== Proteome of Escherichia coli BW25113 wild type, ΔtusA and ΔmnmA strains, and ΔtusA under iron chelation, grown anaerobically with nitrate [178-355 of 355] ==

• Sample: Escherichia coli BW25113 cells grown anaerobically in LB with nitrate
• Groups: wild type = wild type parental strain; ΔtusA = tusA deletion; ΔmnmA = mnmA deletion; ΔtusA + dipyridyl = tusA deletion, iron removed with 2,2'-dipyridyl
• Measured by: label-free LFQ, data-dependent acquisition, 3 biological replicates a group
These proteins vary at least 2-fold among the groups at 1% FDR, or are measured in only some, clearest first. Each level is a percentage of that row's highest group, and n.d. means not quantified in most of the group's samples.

gene name,description,wild type,ΔtusA,ΔmnmA,ΔtusA + dipyridyl
cysK,Cysteine synthase A,74,50,100,38
yeaD,Putative glucose-6-phosphate 1-epimerase,71,56,38,100
nanA,N-acetylneuraminate lyase,95,51,100,41
purC,Phosphoribosylaminoimidazole-succinocarboxamide synthase,56,66,38,100
hypE,Carbamoyl dehydratase HypE,60,100,63,34
aspA,Aspartate ammonia-lyase,84,81,100,44
gltX,Glutamate--tRNA ligase,42,77,70,100
rihC,Non-specific ribonucleoside hydrolase RihC,90,89,100,38
azoR,FMN-dependent NADH:quinone oxidoreductase,100,47,62,35
dppA,Dipeptide-binding protein,100,n.d.,32,37
pspA,Phage shock protein A,41,56,100,50
pspE,Thiosulfate sulfurtransferase PspE,33,100,84,82
nuoB,NADH-quinone oxidoreductase subunit B,59,100,98,36
groES,Co-chaperonin GroES,100,49,51,40
preT,NAD-dependent dihydropyrimidine dehydrogenase subunit PreT,38,100,47,n.d.
srlB,PTS system glucitol/sorbitol-specific EIIA component,35,100,86,99
qorA,Quinone oxidoreductase 1,100,37,35,45
yccJ,Uncharacterized protein YccJ,81,56,100,35
fimC,Chaperone protein FimC,17,44,100,38
fbaA,Fructose-bisphosphate aldolase class 2,79,67,39,100
ycgB,Uncharacterized protein YcgB,100,30,27,23
fdhF,Formate dehydrogenase H,34,100,59,n.d.
oppF,Oligopeptide transport ATP-binding protein OppF,92,100,100,37
ilvE,Branched-chain-amino-acid aminotransferase,100,25,38,25
tcyJ,L-cystine-binding protein TcyJ,93,41,100,51
pgk,Phosphoglycerate kinase,100,59,40,96
nanE,Putative N-acetylmannosamine-6-phosphate 2-epimerase,80,43,100,42
ahr,Aldehyde reductase Ahr,100,40,56,46
trhP,tRNA hydroxylation protein P,36,53,57,100
fdoG,Formate dehydrogenase-O major subunit,82,37,100,27
nanY,"2,7-anhydro-N-acetylneuraminate hydratase",100,21,34,23
treC,Trehalose-6-phosphate hydrolase,62,100,91,45
nuoF,NADH-quinone oxidoreductase subunit F,57,100,82,41
mnmA,tRNA-specific 2-thiouridylase MnmA,38,78,n.d.,100
ymgD,Uncharacterized protein YmgD,29,56,38,100
maeB,NADP-dependent malic enzyme,50,62,100,44
elaB,Protein ElaB,100,33,45,51
yjdJ,Uncharacterized protein YjdJ,100,n.d.,31,n.d.
sucA,2-oxoglutarate dehydrogenase E1 component,47,49,100,60
aceA,Isocitrate lyase,100,43,92,53
potD,Spermidine/putrescine-binding periplasmic protein,47,80,80,100
tsr,Methyl-accepting chemotaxis protein I,35,n.d.,100,n.d.
hisG,ATP phosphoribosyltransferase,47,42,100,45
cysN,Sulfate adenylyltransferase subunit 1,36,31,100,n.d.
ynhG,"Probable L,D-transpeptidase YnhG",100,38,64,49
pgi,Glucose-6-phosphate isomerase,58,71,49,100
ydgH,Protein YdgH,100,49,43,57
dcuA,C4-dicarboxylate transporter DcuA,100,92,98,34
sseB,Protein SseB,27,55,56,100
guaB,Inosine-5'-monophosphate dehydrogenase,58,63,46,100
serA,D-3-phosphoglycerate dehydrogenase,100,39,52,43
pliG,Inhibitor of g-type lysozyme,100,38,38,35
pyrF,Orotidine 5'-phosphate decarboxylase,43,78,60,100
ybjX,Uncharacterized protein YbjX,36,100,63,41
yoaG,Protein YoaG,30,72,65,100
deoC,Deoxyribose-phosphate aldolase,100,50,47,56
yciH,Uncharacterized protein YciH,35,68,51,100
pfkA,ATP-dependent 6-phosphofructokinase isozyme 1,49,84,47,100
gltA,Citrate synthase,75,41,100,47
malE,Maltose/maltodextrin-binding periplasmic protein,100,56,56,47
iscA,Iron-binding protein IscA,46,81,68,100
yqjD,Uncharacterized protein YqjD,100,36,50,37
rcsD,Phosphotransferase RcsD,20,30,29,100
tnaA,Tryptophanase,85,100,76,47
ygaM,Uncharacterized protein YgaM,100,39,46,n.d.
malK,Maltose/maltodextrin import ATP-binding protein MalK,100,54,41,46
pykF,Pyruvate kinase I,84,67,50,100
deaD,ATP-dependent RNA helicase DeaD,48,92,100,77
gabD,Succinate-semialdehyde dehydrogenase [NADP(+)] GabD,100,49,85,55
sodC,Superoxide dismutase [Cu-Zn],100,37,68,53
cfa,Cyclopropane-fatty-acyl-phospholipid synthase,40,95,76,100
psiF,Phosphate starvation-inducible protein PsiF,100,26,28,30
malM,Maltose operon periplasmic protein,100,46,45,45
rsmG,Ribosomal RNA small subunit methyltransferase G,45,79,100,99
guaC,GMP reductase,81,66,44,100
hisC,Histidinol-phosphate aminotransferase,53,43,100,52
preA,NAD-dependent dihydropyrimidine dehydrogenase subunit PreA,53,100,44,n.d.
nuoE,NADH-quinone oxidoreductase subunit E,43,100,82,49
gapA,Glyceraldehyde-3-phosphate dehydrogenase A,47,62,52,100
sra,Stationary-phase-induced ribosome-associated protein,100,35,50,59
ycfP,UPF0227 protein YcfP,98,86,100,49
rstA,Transcriptional regulatory protein RstA,41,100,70,65
yrdA,Protein YrdA,48,100,97,32
ghoS,Endoribonuclease antitoxin GhoS,100,18,n.d.,n.d.
arcB,Aerobic respiration control sensor protein ArcB,100,70,41,85
guaA,GMP synthase [glutamine-hydrolyzing],100,54,47,64
cysM,Cysteine synthase B,42,65,100,53
kdgK,2-dehydro-3-deoxygluconokinase,100,62,68,47
can,Carbonic anhydrase 2,69,50,61,100
yagU,Inner membrane protein YagU,46,58,100,48
pepE,Peptidase E,100,92,70,45
ycdX,Probable phosphatase YcdX,46,100,65,57
purD,Phosphoribosylamine--glycine ligase,40,61,54,100
yciI,Protein YciI,49,68,55,100
ndh,Type II NADH:quinone oxidoreductase,53,53,46,100
ytfQ,Galactofuranose-binding protein YtfQ,93,50,100,33
ldcC,Constitutive lysine decarboxylase,100,47,64,47
yebF,Protein YebF,94,42,100,79
ycbJ,Uncharacterized protein YcbJ,95,100,81,37
yjbR,Uncharacterized protein YjbR,100,85,45,89
yggS,Pyridoxal phosphate homeostasis protein,48,84,88,100
ppiC,Peptidyl-prolyl cis-trans isomerase C,42,71,51,100
yajD,Putative HNH nuclease YajD,n.d.,100,36,n.d.
nirD,Nitrite reductase (NADH) small subunit,57,100,49,92
glnA,Glutamine synthetase,100,57,50,62
dmsA,Dimethyl sulfoxide reductase DmsA,100,38,80,n.d.
hycA,Formate hydrogenlyase regulatory protein HycA,n.d.,100,n.d.,38
chrR,Quinone reductase,100,56,49,64
yagE,Putative 2-dehydro-3-deoxy-D-gluconate aldolase YagE,100,70,100,46
gstA,Glutathione S-transferase GstA,49,77,88,100
pyrC,Dihydroorotase,75,84,48,100
bamD,Outer membrane protein assembly factor BamD,45,100,68,71
bhsA,Multiple stress resistance protein BhsA,100,n.d.,45,n.d.
yaeP,UPF0253 protein YaeP,100,44,42,62
amn,AMP nucleosidase,100,44,43,48
avtA,Valine--pyruvate aminotransferase,49,79,93,100
deoD,Purine nucleoside phosphorylase DeoD-type,49,53,53,100
gltI,Glutamate/aspartate import solute-binding protein,77,50,100,69
ygaP,Thiosulfate sulfurtransferase YgaP,46,n.d.,48,100
dkgB,Methylglyoxal reductase DkgB,46,73,69,100
mtfA,Mlc titration factor A,48,100,80,52
cyoB,Cytochrome bo(3) ubiquinol oxidase subunit 1,67,45,100,72
lysA,Diaminopimelate decarboxylase,53,84,37,100
bolA,DNA-binding transcriptional regulator BolA,100,40,50,42
ydcF,Protein YdcF,46,96,90,100
emrA,Multidrug export protein EmrA,100,42,46,n.d.
carB,Carbamoyl phosphate synthase large chain,100,48,38,47
erpA,Iron-sulfur cluster insertion protein ErpA,69,100,86,49
btsT,Pyruvate/proton symporter BtsT,100,55,77,47
curA,NADPH-dependent curcumin reductase,100,49,56,60
aroE,Shikimate dehydrogenase (NADP(+)),48,70,87,100
ghrB,Glyoxylate/hydroxypyruvate reductase B,100,59,49,84
ppsR,Phosphoenolpyruvate synthase regulatory protein,42,60,46,100
rplV,Large ribosomal subunit protein uL22,100,49,61,51
lipB,Octanoyltransferase,46,58,41,100
narP,Nitrate/nitrite response regulator protein NarP,53,100,86,49
relB,Antitoxin RelB,42,n.d.,57,100
rlmA,23S rRNA (guanine(745)-N(1))-methyltransferase,47,77,72,100
rpsT,Small ribosomal subunit protein bS20,100,37,54,45
cheY,Chemotaxis protein CheY,39,n.d.,100,n.d.
fliN,Flagellar motor switch protein FliN,39,n.d.,100,n.d.
sbcB,Exodeoxyribonuclease I,100,76,46,59
fliG,Flagellar motor switch protein FliG,48,n.d.,100,n.d.
yecJ,Uncharacterized protein YecJ,46,84,72,100
ybgS,Uncharacterized protein YbgS,100,35,79,57
menD,2-succinyl-5-enolpyruvyl-6-hydroxy-3-cyclohexene-1-carboxylate synthase,48,100,76,57
rlmE,Ribosomal RNA large subunit methyltransferase E,100,57,64,49
garR,2-hydroxy-3-oxopropionate reductase,81,100,77,46
nrfA,Cytochrome c-552,55,77,100,n.d.
hisD,Histidinol dehydrogenase,67,49,100,55
yfgJ,Uncharacterized protein YfgJ,39,65,100,81
ybdK,Putative glutamate--cysteine ligase 2,100,40,52,49
uidA,Beta-glucuronidase,78,49,100,n.d.
yhbW,Luciferase-like monooxygenase,100,43,60,76
gcd,Quinoprotein glucose dehydrogenase,100,50,85,53
yciA,Acyl-CoA thioester hydrolase YciA,49,86,100,69
tar,Methyl-accepting chemotaxis protein II,42,n.d.,100,n.d.
rpmA,Large ribosomal subunit protein bL27,100,48,53,49
evgA,DNA-binding transcriptional activator EvgA,49,81,69,100
ibpA,Small heat shock protein IbpA,47,79,100,75
gatZ,"D-tagatose-1,6-bisphosphate aldolase subunit GatZ",48,100,72,70
sbmC,DNA gyrase inhibitor,100,56,56,45
dpiA,Transcriptional regulatory protein DpiA,n.d.,88,46,100
ompT,Protease 7,61,100,68,43
ptsH,Phosphocarrier protein HPr,48,73,77,100
lasT,Uncharacterized tRNA/rRNA methyltransferase LasT,63,64,100,45
pspB,Phage shock protein B,49,59,100,49
yhhA,Uncharacterized protein YhhA,100,43,72,61
codA,Cytosine deaminase,78,100,87,49
lrhA,Probable HTH-type transcriptional regulator LrhA,41,78,100,n.d.
msrA,Peptide methionine sulfoxide reductase MsrA,100,49,65,68
glnD,Bifunctional uridylyltransferase/uridylyl-removing enzyme,44,63,56,100
nanQ,N-acetylneuraminate anomerase NanQ,88,47,100,69
malT,HTH-type transcriptional regulator MalT,60,53,n.d.,100
glpC,Anaerobic glycerol-3-phosphate dehydrogenase subunit C,100,97,86,n.d.
fes,Iron(III) enterobactin esterase,n.d.,n.d.,n.d.,100
entA,"2,3-dihydro-2,3-dihydroxybenzoate dehydrogenase",n.d.,n.d.,n.d.,100
entC,Isochorismate synthase EntC,n.d.,n.d.,n.d.,100